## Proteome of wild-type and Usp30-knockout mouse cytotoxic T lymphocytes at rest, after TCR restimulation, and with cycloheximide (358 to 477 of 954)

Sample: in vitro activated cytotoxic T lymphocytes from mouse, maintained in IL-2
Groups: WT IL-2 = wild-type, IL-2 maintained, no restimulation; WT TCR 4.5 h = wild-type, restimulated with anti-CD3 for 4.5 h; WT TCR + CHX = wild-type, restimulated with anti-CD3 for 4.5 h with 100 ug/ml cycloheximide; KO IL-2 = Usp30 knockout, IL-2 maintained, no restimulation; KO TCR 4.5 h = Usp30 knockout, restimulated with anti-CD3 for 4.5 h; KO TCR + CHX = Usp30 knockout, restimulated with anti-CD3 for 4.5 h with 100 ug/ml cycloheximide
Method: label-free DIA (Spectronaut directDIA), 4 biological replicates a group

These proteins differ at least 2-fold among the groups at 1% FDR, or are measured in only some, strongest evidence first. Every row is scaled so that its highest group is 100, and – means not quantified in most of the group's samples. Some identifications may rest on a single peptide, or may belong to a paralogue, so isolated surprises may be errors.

Elapor1 (Endosome/lysosome-associated apoptosis and autophagy regulator 1)  WT IL-2 = 100, WT TCR 4.5 h = 86, WT TCR + CHX = 49, KO IL-2 = 26, KO TCR 4.5 h = 14, KO TCR + CHX = 12
Laptm5 (Lysosomal-associated transmembrane protein 5)  WT IL-2 = 100, WT TCR 4.5 h = 93, WT TCR + CHX = 34, KO IL-2 = 76, KO TCR 4.5 h = 59, KO TCR + CHX = 10
Uqcrc1 (Cytochrome b-c1 complex subunit 1, mitochondrial)  WT IL-2 = 89, WT TCR 4.5 h = 100, WT TCR + CHX = 93, KO IL-2 = 37, KO TCR 4.5 h = 43, KO TCR + CHX = 39
Dock1 (Dedicator of cytokinesis protein 1)  WT IL-2 = 100, WT TCR 4.5 h = 92, WT TCR + CHX = 98, KO IL-2 = 38, KO TCR 4.5 h = 28, KO TCR + CHX = 30
Egr1 (Early growth response protein 1)  WT IL-2 = 11, WT TCR 4.5 h = 97, WT TCR + CHX = –, KO IL-2 = –, KO TCR 4.5 h = 100, KO TCR + CHX = –
Tmem128 (Transmembrane protein 128)  WT IL-2 = 79, WT TCR 4.5 h = 72, WT TCR + CHX = 23, KO IL-2 = 100, KO TCR 4.5 h = 62, KO TCR + CHX = 41
Plin2 (Perilipin-2)  WT IL-2 = 39, WT TCR 4.5 h = 34, WT TCR + CHX = 32, KO IL-2 = 96, KO TCR 4.5 h = 96, KO TCR + CHX = 100
Eurl (Protein EURL homolog)  WT IL-2 = 68, WT TCR 4.5 h = 59, WT TCR + CHX = 23, KO IL-2 = 100, KO TCR 4.5 h = 99, KO TCR + CHX = 47
Dbt (Lipoamide acyltransferase component of branched-chain alpha-keto acid dehydrogenase complex, mitochondrial)  WT IL-2 = 92, WT TCR 4.5 h = 100, WT TCR + CHX = 95, KO IL-2 = 27, KO TCR 4.5 h = 35, KO TCR + CHX = 25
Cdca7 (Cell division cycle-associated protein 7)  WT IL-2 = 100, WT TCR 4.5 h = 81, WT TCR + CHX = 18, KO IL-2 = 65, KO TCR 4.5 h = 73, KO TCR + CHX = 14
Slc25a30 (Kidney mitochondrial carrier protein 1)  WT IL-2 = 99, WT TCR 4.5 h = 100, WT TCR + CHX = 59, KO IL-2 = 28, KO TCR 4.5 h = 45, KO TCR + CHX = 15
Timm44 (Mitochondrial import inner membrane translocase subunit TIM44)  WT IL-2 = 89, WT TCR 4.5 h = 98, WT TCR + CHX = 100, KO IL-2 = 37, KO TCR 4.5 h = 35, KO TCR + CHX = 33
Mdh2 (Malate dehydrogenase, mitochondrial)  WT IL-2 = 91, WT TCR 4.5 h = 94, WT TCR + CHX = 100, KO IL-2 = 39, KO TCR 4.5 h = 42, KO TCR + CHX = 43
Macrod1 (ADP-ribose glycohydrolase MACROD1)  WT IL-2 = 99, WT TCR 4.5 h = 98, WT TCR + CHX = 100, KO IL-2 = 21, KO TCR 4.5 h = 24, KO TCR + CHX = 24
Fbxw8 (F-box/WD repeat-containing protein 8)  WT IL-2 = 97, WT TCR 4.5 h = 100, WT TCR + CHX = 25, KO IL-2 = 84, KO TCR 4.5 h = 92, KO TCR + CHX = 26
Tnfsf9 (Tumor necrosis factor ligand superfamily member 9)  WT IL-2 = 9, WT TCR 4.5 h = 100, WT TCR + CHX = 7, KO IL-2 = –, KO TCR 4.5 h = 28, KO TCR + CHX = –
Cpt2 (Carnitine O-palmitoyltransferase 2, mitochondrial)  WT IL-2 = 79, WT TCR 4.5 h = 79, WT TCR + CHX = 100, KO IL-2 = 19, KO TCR 4.5 h = 35, KO TCR + CHX = 13
Jak1 (Tyrosine-protein kinase JAK1)  WT IL-2 = 100, WT TCR 4.5 h = 75, WT TCR + CHX = 24, KO IL-2 = 97, KO TCR 4.5 h = 76, KO TCR + CHX = 38
Epsti1 (Epithelial-stromal interaction protein 1)  WT IL-2 = 100, WT TCR 4.5 h = 64, WT TCR + CHX = 23, KO IL-2 = 68, KO TCR 4.5 h = 54, KO TCR + CHX = 31
Sars2 (Serine--tRNA ligase, mitochondrial)  WT IL-2 = 100, WT TCR 4.5 h = 99, WT TCR + CHX = 99, KO IL-2 = 28, KO TCR 4.5 h = 30, KO TCR + CHX = 19
Coa6 (Cytochrome c oxidase assembly factor 6 homolog)  WT IL-2 = 100, WT TCR 4.5 h = 100, WT TCR + CHX = 90, KO IL-2 = –, KO TCR 4.5 h = 32, KO TCR + CHX = 21
Gcdh (Glutaryl-CoA dehydrogenase, mitochondrial)  WT IL-2 = 98, WT TCR 4.5 h = 96, WT TCR + CHX = 100, KO IL-2 = 30, KO TCR 4.5 h = 24, KO TCR + CHX = 33
Samm50 (Sorting and assembly machinery component 50 homolog)  WT IL-2 = 90, WT TCR 4.5 h = 90, WT TCR + CHX = 100, KO IL-2 = 33, KO TCR 4.5 h = 35, KO TCR + CHX = 32
Rnf149 (E3 ubiquitin-protein ligase RNF149)  WT IL-2 = 96, WT TCR 4.5 h = 100, WT TCR + CHX = 38, KO IL-2 = 34, KO TCR 4.5 h = 75, KO TCR + CHX = 3
Kgd4 (Alpha-ketoglutarate dehydrogenase component 4)  WT IL-2 = 98, WT TCR 4.5 h = 100, WT TCR + CHX = 90, KO IL-2 = 22, KO TCR 4.5 h = 27, KO TCR + CHX = 20
Acot9 (Acyl-coenzyme A thioesterase 9, mitochondrial)  WT IL-2 = 92, WT TCR 4.5 h = 100, WT TCR + CHX = 99, KO IL-2 = 40, KO TCR 4.5 h = 31, KO TCR + CHX = 25
Pdp2 ([Pyruvate dehydrogenase [acetyl-transferring]]-phosphatase 2, mitochondrial)  WT IL-2 = 100, WT TCR 4.5 h = 99, WT TCR + CHX = 74, KO IL-2 = 35, KO TCR 4.5 h = 43, KO TCR + CHX = 24
Sfr1 (Swi5-dependent recombination DNA repair protein 1 homolog)  WT IL-2 = 100, WT TCR 4.5 h = 99, WT TCR + CHX = 66, KO IL-2 = 59, KO TCR 4.5 h = 69, KO TCR + CHX = 33
Mfn2 (Mitofusin-2)  WT IL-2 = 95, WT TCR 4.5 h = 100, WT TCR + CHX = 86, KO IL-2 = 42, KO TCR 4.5 h = 36, KO TCR + CHX = 38
Ccndbp1 (Cyclin-D1-binding protein 1)  WT IL-2 = 68, WT TCR 4.5 h = 80, WT TCR + CHX = 11, KO IL-2 = 100, KO TCR 4.5 h = 86, KO TCR + CHX = 39
Cyp51a1 (Lanosterol 14-alpha demethylase)  WT IL-2 = 94, WT TCR 4.5 h = 100, WT TCR + CHX = 83, KO IL-2 = 34, KO TCR 4.5 h = 40, KO TCR + CHX = 30
Dhodh (Dihydroorotate dehydrogenase (quinone), mitochondrial)  WT IL-2 = 96, WT TCR 4.5 h = 100, WT TCR + CHX = 98, KO IL-2 = 25, KO TCR 4.5 h = 33, KO TCR + CHX = 35
Eci1 (Enoyl-CoA delta isomerase 1, mitochondrial)  WT IL-2 = 93, WT TCR 4.5 h = 100, WT TCR + CHX = 99, KO IL-2 = 34, KO TCR 4.5 h = 36, KO TCR + CHX = 33
Sfxn2 (Sideroflexin-2)  WT IL-2 = 85, WT TCR 4.5 h = 93, WT TCR + CHX = 100, KO IL-2 = 26, KO TCR 4.5 h = 30, KO TCR + CHX = 29
Marchf5 (E3 ubiquitin-protein ligase MARCHF5)  WT IL-2 = 94, WT TCR 4.5 h = 100, WT TCR + CHX = 80, KO IL-2 = 24, KO TCR 4.5 h = 40, KO TCR + CHX = 20
Pam16 (Mitochondrial import inner membrane translocase subunit TIM16)  WT IL-2 = 93, WT TCR 4.5 h = 100, WT TCR + CHX = 79, KO IL-2 = 48, KO TCR 4.5 h = 53, KO TCR + CHX = 35
Scd2 (Stearoyl-CoA desaturase 2)  WT IL-2 = 95, WT TCR 4.5 h = 100, WT TCR + CHX = 54, KO IL-2 = 32, KO TCR 4.5 h = 40, KO TCR + CHX = 22
Plod2 (Procollagen-lysine,2-oxoglutarate 5-dioxygenase 2)  WT IL-2 = 100, WT TCR 4.5 h = 91, WT TCR + CHX = 88, KO IL-2 = 29, KO TCR 4.5 h = 23, KO TCR + CHX = 30
Ndufb7 (NADH dehydrogenase [ubiquinone] 1 beta subcomplex subunit 7)  WT IL-2 = 94, WT TCR 4.5 h = 100, WT TCR + CHX = 81, KO IL-2 = 37, KO TCR 4.5 h = 23, KO TCR + CHX = 10
Comtd1 (Catechol O-methyltransferase domain-containing protein 1)  WT IL-2 = 81, WT TCR 4.5 h = 100, WT TCR + CHX = 99, KO IL-2 = 36, KO TCR 4.5 h = 48, KO TCR + CHX = 39
Mrps35 (Small ribosomal subunit protein mS35)  WT IL-2 = 93, WT TCR 4.5 h = 100, WT TCR + CHX = 99, KO IL-2 = 16, KO TCR 4.5 h = 17, KO TCR + CHX = 23
Mrps18b (Small ribosomal subunit protein mS40)  WT IL-2 = 90, WT TCR 4.5 h = 100, WT TCR + CHX = 95, KO IL-2 = 45, KO TCR 4.5 h = 54, KO TCR + CHX = 27
Avil (Advillin)  WT IL-2 = 22, WT TCR 4.5 h = 29, WT TCR + CHX = 18, KO IL-2 = 100, KO TCR 4.5 h = 91, KO TCR + CHX = 82
Mmab (Corrinoid adenosyltransferase MMAB)  WT IL-2 = 96, WT TCR 4.5 h = 97, WT TCR + CHX = 100, KO IL-2 = 25, KO TCR 4.5 h = 15, KO TCR + CHX = 14
Nme4 (Nucleoside diphosphate kinase, mitochondrial)  WT IL-2 = 89, WT TCR 4.5 h = 92, WT TCR + CHX = 100, KO IL-2 = 18, KO TCR 4.5 h = 18, KO TCR + CHX = 21
Ptgr3 (Prostaglandin reductase-3)  WT IL-2 = 89, WT TCR 4.5 h = 87, WT TCR + CHX = 100, KO IL-2 = 39, KO TCR 4.5 h = 42, KO TCR + CHX = 43
Trim35 (E3 ubiquitin-protein ligase TRIM35)  WT IL-2 = 98, WT TCR 4.5 h = 99, WT TCR + CHX = 22, KO IL-2 = 100, KO TCR 4.5 h = 91, KO TCR + CHX = 27
Acsf2 (Medium-chain acyl-CoA ligase ACSF2, mitochondrial)  WT IL-2 = 97, WT TCR 4.5 h = 96, WT TCR + CHX = 100, KO IL-2 = 33, KO TCR 4.5 h = 38, KO TCR + CHX = 32
Kdm6b (Lysine-specific demethylase 6B)  WT IL-2 = 23, WT TCR 4.5 h = 100, WT TCR + CHX = 9, KO IL-2 = 28, KO TCR 4.5 h = 89, KO TCR + CHX = 25
Jak3 (Tyrosine-protein kinase JAK3)  WT IL-2 = 100, WT TCR 4.5 h = 93, WT TCR + CHX = 56, KO IL-2 = 54, KO TCR 4.5 h = 56, KO TCR + CHX = 34
Mrpl53 (Large ribosomal subunit protein mL53)  WT IL-2 = 81, WT TCR 4.5 h = 100, WT TCR + CHX = 90, KO IL-2 = 29, KO TCR 4.5 h = 34, KO TCR + CHX = 23
Mlf2 (Myeloid leukemia factor 2)  WT IL-2 = 92, WT TCR 4.5 h = 97, WT TCR + CHX = 35, KO IL-2 = 91, KO TCR 4.5 h = 100, KO TCR + CHX = 50
Ppox (Protoporphyrinogen oxidase)  WT IL-2 = 99, WT TCR 4.5 h = 88, WT TCR + CHX = 100, KO IL-2 = 28, KO TCR 4.5 h = 29, KO TCR + CHX = 19
Dnaaf2 (Protein kintoun)  WT IL-2 = 10, WT TCR 4.5 h = 100, WT TCR + CHX = 9, KO IL-2 = 8, KO TCR 4.5 h = 55, KO TCR + CHX = 9
Timm8b (Mitochondrial import inner membrane translocase subunit Tim8 B)  WT IL-2 = 85, WT TCR 4.5 h = 100, WT TCR + CHX = 57, KO IL-2 = 23, KO TCR 4.5 h = 24, KO TCR + CHX = 8
Usp1 (Ubiquitin carboxyl-terminal hydrolase 1)  WT IL-2 = 100, WT TCR 4.5 h = 87, WT TCR + CHX = 37, KO IL-2 = 69, KO TCR 4.5 h = 60, KO TCR + CHX = 25
S100a4 (Protein S100-A4)  WT IL-2 = 90, WT TCR 4.5 h = 100, WT TCR + CHX = 82, KO IL-2 = 28, KO TCR 4.5 h = 25, KO TCR + CHX = 26
Poldip2 (Polymerase delta-interacting protein 2)  WT IL-2 = 94, WT TCR 4.5 h = 100, WT TCR + CHX = 100, KO IL-2 = 24, KO TCR 4.5 h = 24, KO TCR + CHX = 21
Asb2 (Ankyrin repeat and SOCS box protein 2)  WT IL-2 = 100, WT TCR 4.5 h = 96, WT TCR + CHX = 35, KO IL-2 = 59, KO TCR 4.5 h = 41, KO TCR + CHX = 7
Maff (Transcription factor MafF)  WT IL-2 = 38, WT TCR 4.5 h = 100, WT TCR + CHX = 29, KO IL-2 = 18, KO TCR 4.5 h = 72, KO TCR + CHX = 21
Pccb (Propionyl-CoA carboxylase beta chain, mitochondrial)  WT IL-2 = 95, WT TCR 4.5 h = 99, WT TCR + CHX = 100, KO IL-2 = 36, KO TCR 4.5 h = 35, KO TCR + CHX = 34
Aifm1 (Apoptosis-inducing factor 1, mitochondrial)  WT IL-2 = 81, WT TCR 4.5 h = 94, WT TCR + CHX = 100, KO IL-2 = 35, KO TCR 4.5 h = 35, KO TCR + CHX = 31
Timm10 (Mitochondrial import inner membrane translocase subunit Tim10)  WT IL-2 = 85, WT TCR 4.5 h = 100, WT TCR + CHX = 67, KO IL-2 = 29, KO TCR 4.5 h = 28, KO TCR + CHX = 22
Hmgcl (Hydroxymethylglutaryl-CoA lyase, mitochondrial)  WT IL-2 = 88, WT TCR 4.5 h = 88, WT TCR + CHX = 100, KO IL-2 = 34, KO TCR 4.5 h = 30, KO TCR + CHX = 25
Diablo (Diablo IAP-binding mitochondrial protein)  WT IL-2 = 92, WT TCR 4.5 h = 100, WT TCR + CHX = 92, KO IL-2 = 35, KO TCR 4.5 h = 32, KO TCR + CHX = 31
Hk2 (Hexokinase-2)  WT IL-2 = 79, WT TCR 4.5 h = 100, WT TCR + CHX = 89, KO IL-2 = 42, KO TCR 4.5 h = 50, KO TCR + CHX = 40
Chst11 (Carbohydrate sulfotransferase 11)  WT IL-2 = 30, WT TCR 4.5 h = 100, WT TCR + CHX = 15, KO IL-2 = 9, KO TCR 4.5 h = 69, KO TCR + CHX = –
Sco1 (Protein SCO1 homolog, mitochondrial)  WT IL-2 = 88, WT TCR 4.5 h = 91, WT TCR + CHX = 100, KO IL-2 = 25, KO TCR 4.5 h = 20, KO TCR + CHX = 17
Traf1 (TNF receptor-associated factor 1)  WT IL-2 = 49, WT TCR 4.5 h = 100, WT TCR + CHX = 36, KO IL-2 = 50, KO TCR 4.5 h = 88, KO TCR + CHX = 39
Slamf7 (SLAM family member 7)  WT IL-2 = 72, WT TCR 4.5 h = 100, WT TCR + CHX = 59, KO IL-2 = 34, KO TCR 4.5 h = 69, KO TCR + CHX = 29
Hccs (Holocytochrome c-type synthase)  WT IL-2 = 94, WT TCR 4.5 h = 100, WT TCR + CHX = 85, KO IL-2 = 34, KO TCR 4.5 h = 25, KO TCR + CHX = 18
Rtf2 (Replication termination factor 2)  WT IL-2 = 100, WT TCR 4.5 h = 96, WT TCR + CHX = 38, KO IL-2 = 76, KO TCR 4.5 h = 83, KO TCR + CHX = 36
Mrpl2 (Large ribosomal subunit protein uL2m)  WT IL-2 = 97, WT TCR 4.5 h = 100, WT TCR + CHX = 94, KO IL-2 = 19, KO TCR 4.5 h = 31, KO TCR + CHX = 15
Il4r (Interleukin-4 receptor subunit alpha)  WT IL-2 = 100, WT TCR 4.5 h = 88, WT TCR + CHX = 11, KO IL-2 = 76, KO TCR 4.5 h = 58, KO TCR + CHX = 34
Slc2a3 (Solute carrier family 2, facilitated glucose transporter member 3)  WT IL-2 = 100, WT TCR 4.5 h = 92, WT TCR + CHX = 99, KO IL-2 = 35, KO TCR 4.5 h = 33, KO TCR + CHX = 35
Mrpl16 (Large ribosomal subunit protein uL16m)  WT IL-2 = 89, WT TCR 4.5 h = 100, WT TCR + CHX = 95, KO IL-2 = 27, KO TCR 4.5 h = 33, KO TCR + CHX = 22
Usp37 (Ubiquitin carboxyl-terminal hydrolase 37)  WT IL-2 = 94, WT TCR 4.5 h = 100, WT TCR + CHX = 6, KO IL-2 = 85, KO TCR 4.5 h = 94, KO TCR + CHX = 14
Slc16a3 (Monocarboxylate transporter 4)  WT IL-2 = 83, WT TCR 4.5 h = 81, WT TCR + CHX = 100, KO IL-2 = 45, KO TCR 4.5 h = 41, KO TCR + CHX = 44
Icam1 (Intercellular adhesion molecule 1)  WT IL-2 = 52, WT TCR 4.5 h = 100, WT TCR + CHX = 35, KO IL-2 = 67, KO TCR 4.5 h = 69, KO TCR + CHX = 51
Ifit1 (Antiviral innate immune response effector IFIT1)  WT IL-2 = 19, WT TCR 4.5 h = 19, WT TCR + CHX = 7, KO IL-2 = 74, KO TCR 4.5 h = 100, KO TCR + CHX = 78
Tgoln1/Tgoln2 (Trans-Golgi network integral membrane protein 1)  WT IL-2 = 92, WT TCR 4.5 h = 100, WT TCR + CHX = 13, KO IL-2 = 71, KO TCR 4.5 h = 81, KO TCR + CHX = –
Pars2 (Probable proline--tRNA ligase, mitochondrial)  WT IL-2 = 100, WT TCR 4.5 h = 94, WT TCR + CHX = 97, KO IL-2 = 13, KO TCR 4.5 h = 24, KO TCR + CHX = 14
Mrpl39 (Large ribosomal subunit protein mL39)  WT IL-2 = 93, WT TCR 4.5 h = 100, WT TCR + CHX = 95, KO IL-2 = 42, KO TCR 4.5 h = 43, KO TCR + CHX = 35
Hpse (Heparanase)  WT IL-2 = 100, WT TCR 4.5 h = 53, WT TCR + CHX = 65, KO IL-2 = 47, KO TCR 4.5 h = 26, KO TCR + CHX = 16
Gatm (Glycine amidinotransferase, mitochondrial)  WT IL-2 = 89, WT TCR 4.5 h = 95, WT TCR + CHX = 100, KO IL-2 = 26, KO TCR 4.5 h = 34, KO TCR + CHX = 33
Nab2 (NGFI-A-binding protein 2)  WT IL-2 = 37, WT TCR 4.5 h = 100, WT TCR + CHX = 33, KO IL-2 = 34, KO TCR 4.5 h = 98, KO TCR + CHX = 33
Cox5a (Cytochrome c oxidase subunit 5A, mitochondrial)  WT IL-2 = 83, WT TCR 4.5 h = 100, WT TCR + CHX = 58, KO IL-2 = 19, KO TCR 4.5 h = 21, KO TCR + CHX = 15
Sdr39u1 (Epimerase family protein SDR39U1)  WT IL-2 = 90, WT TCR 4.5 h = 98, WT TCR + CHX = 100, KO IL-2 = 43, KO TCR 4.5 h = 43, KO TCR + CHX = 46
Mtatp8 (ATP synthase F(0) complex subunit 8)  WT IL-2 = 100, WT TCR 4.5 h = 89, WT TCR + CHX = 89, KO IL-2 = 10, KO TCR 4.5 h = 25, KO TCR + CHX = 12
Nnt (NAD(P) transhydrogenase, mitochondrial)  WT IL-2 = 88, WT TCR 4.5 h = 100, WT TCR + CHX = 98, KO IL-2 = 38, KO TCR 4.5 h = 45, KO TCR + CHX = 42
Oxct1 (Succinyl-CoA:3-ketoacid coenzyme A transferase 1, mitochondrial)  WT IL-2 = 96, WT TCR 4.5 h = 94, WT TCR + CHX = 100, KO IL-2 = 44, KO TCR 4.5 h = 45, KO TCR + CHX = 44
Prelid1 (PRELI domain-containing protein 1, mitochondrial)  WT IL-2 = 100, WT TCR 4.5 h = 81, WT TCR + CHX = –, KO IL-2 = 56, KO TCR 4.5 h = 68, KO TCR + CHX = 20
Snx20 (Sorting nexin-20)  WT IL-2 = 65, WT TCR 4.5 h = 45, WT TCR + CHX = 25, KO IL-2 = 100, KO TCR 4.5 h = 87, KO TCR + CHX = 70
Nfkbia (NF-kappa-B inhibitor alpha)  WT IL-2 = 59, WT TCR 4.5 h = 100, WT TCR + CHX = 11, KO IL-2 = 77, KO TCR 4.5 h = 93, KO TCR + CHX = 15
Mrm1 (rRNA methyltransferase 1, mitochondrial)  WT IL-2 = 100, WT TCR 4.5 h = 87, WT TCR + CHX = 74, KO IL-2 = 26, KO TCR 4.5 h = 25, KO TCR + CHX = –
Fh (Fumarate hydratase, mitochondrial)  WT IL-2 = 88, WT TCR 4.5 h = 95, WT TCR + CHX = 100, KO IL-2 = 48, KO TCR 4.5 h = 50, KO TCR + CHX = 51
Csrp2 (Cysteine and glycine-rich protein 2)  WT IL-2 = 100, WT TCR 4.5 h = 93, WT TCR + CHX = 86, KO IL-2 = 37, KO TCR 4.5 h = 36, KO TCR + CHX = 31
Slc25a32 (Solute carrier family 25 member 32)  WT IL-2 = 92, WT TCR 4.5 h = 100, WT TCR + CHX = 46, KO IL-2 = 16, KO TCR 4.5 h = 26, KO TCR + CHX = 18
Txn2 (Thioredoxin, mitochondrial)  WT IL-2 = 82, WT TCR 4.5 h = 100, WT TCR + CHX = 54, KO IL-2 = 32, KO TCR 4.5 h = 37, KO TCR + CHX = 18
Tbx21 (T-box transcription factor TBX21)  WT IL-2 = 34, WT TCR 4.5 h = 100, WT TCR + CHX = 30, KO IL-2 = 52, KO TCR 4.5 h = 90, KO TCR + CHX = 48
Bcat2 (Branched-chain-amino-acid aminotransferase, mitochondrial)  WT IL-2 = 89, WT TCR 4.5 h = 98, WT TCR + CHX = 100, KO IL-2 = 39, KO TCR 4.5 h = 46, KO TCR + CHX = 47
Aco1 (Cytoplasmic aconitate hydratase)  WT IL-2 = 94, WT TCR 4.5 h = 84, WT TCR + CHX = 100, KO IL-2 = 50, KO TCR 4.5 h = 48, KO TCR + CHX = 54
Mpc1 (Mitochondrial pyruvate carrier 1)  WT IL-2 = 85, WT TCR 4.5 h = 98, WT TCR + CHX = 100, KO IL-2 = 32, KO TCR 4.5 h = 41, KO TCR + CHX = 34
Maip1 (m-AAA protease-interacting protein 1, mitochondrial)  WT IL-2 = 95, WT TCR 4.5 h = 98, WT TCR + CHX = 100, KO IL-2 = 18, KO TCR 4.5 h = 33, KO TCR + CHX = 26
Slc25a10 (Mitochondrial dicarboxylate carrier)  WT IL-2 = 82, WT TCR 4.5 h = 80, WT TCR + CHX = 100, KO IL-2 = 21, KO TCR 4.5 h = 30, KO TCR + CHX = 32
Sdcbp (Syntenin-1)  WT IL-2 = 100, WT TCR 4.5 h = 85, WT TCR + CHX = 50, KO IL-2 = 61, KO TCR 4.5 h = 64, KO TCR + CHX = 26
Hadh (Hydroxyacyl-coenzyme A dehydrogenase, mitochondrial)  WT IL-2 = 93, WT TCR 4.5 h = 91, WT TCR + CHX = 100, KO IL-2 = 38, KO TCR 4.5 h = 39, KO TCR + CHX = 45
Ccdc51 (Mitochondrial potassium channel)  WT IL-2 = 91, WT TCR 4.5 h = 100, WT TCR + CHX = 91, KO IL-2 = 24, KO TCR 4.5 h = 34, KO TCR + CHX = 24
Hsdl1 (Inactive hydroxysteroid dehydrogenase-like protein 1)  WT IL-2 = 99, WT TCR 4.5 h = 100, WT TCR + CHX = 93, KO IL-2 = 31, KO TCR 4.5 h = 38, KO TCR + CHX = 20
Lag3 (Lymphocyte activation gene 3 protein)  WT IL-2 = 100, WT TCR 4.5 h = 77, WT TCR + CHX = 44, KO IL-2 = 48, KO TCR 4.5 h = 40, KO TCR + CHX = 20
Fosl2 (Fos-related antigen 2)  WT IL-2 = 35, WT TCR 4.5 h = 75, WT TCR + CHX = 31, KO IL-2 = 49, KO TCR 4.5 h = 100, KO TCR + CHX = 42
Ndufs2 (NADH dehydrogenase [ubiquinone] iron-sulfur protein 2, mitochondrial)  WT IL-2 = 92, WT TCR 4.5 h = 100, WT TCR + CHX = 98, KO IL-2 = 42, KO TCR 4.5 h = 47, KO TCR + CHX = 45
Tmem59 (Transmembrane protein 59)  WT IL-2 = 100, WT TCR 4.5 h = 53, WT TCR + CHX = 20, KO IL-2 = 53, KO TCR 4.5 h = 45, KO TCR + CHX = 11
Rnf115 (E3 ubiquitin-protein ligase RNF115)  WT IL-2 = 100, WT TCR 4.5 h = 78, WT TCR + CHX = 36, KO IL-2 = 89, KO TCR 4.5 h = 76, KO TCR + CHX = 36
Ivd (Isovaleryl-CoA dehydrogenase, mitochondrial)  WT IL-2 = 86, WT TCR 4.5 h = 85, WT TCR + CHX = 100, KO IL-2 = 32, KO TCR 4.5 h = 32, KO TCR + CHX = 28
Tbc1d31 (TBC1 domain family member 31)  WT IL-2 = 52, WT TCR 4.5 h = 46, WT TCR + CHX = 27, KO IL-2 = 100, KO TCR 4.5 h = 99, KO TCR + CHX = 90
Anxa3 (Annexin A3)  WT IL-2 = 26, WT TCR 4.5 h = 25, WT TCR + CHX = 27, KO IL-2 = 100, KO TCR 4.5 h = 87, KO TCR + CHX = 92
Acad10 (Acyl-CoA dehydrogenase family member 10)  WT IL-2 = 100, WT TCR 4.5 h = 90, WT TCR + CHX = 80, KO IL-2 = 23, KO TCR 4.5 h = 30, KO TCR + CHX = 27
Pglyrp2 (N-acetylmuramoyl-L-alanine amidase)  WT IL-2 = 100, WT TCR 4.5 h = 28, WT TCR + CHX = 31, KO IL-2 = 35, KO TCR 4.5 h = 15, KO TCR + CHX = 23
Acadsb (Short/branched chain specific acyl-CoA dehydrogenase, mitochondrial)  WT IL-2 = 83, WT TCR 4.5 h = 100, WT TCR + CHX = 85, KO IL-2 = 23, KO TCR 4.5 h = 29, KO TCR + CHX = 24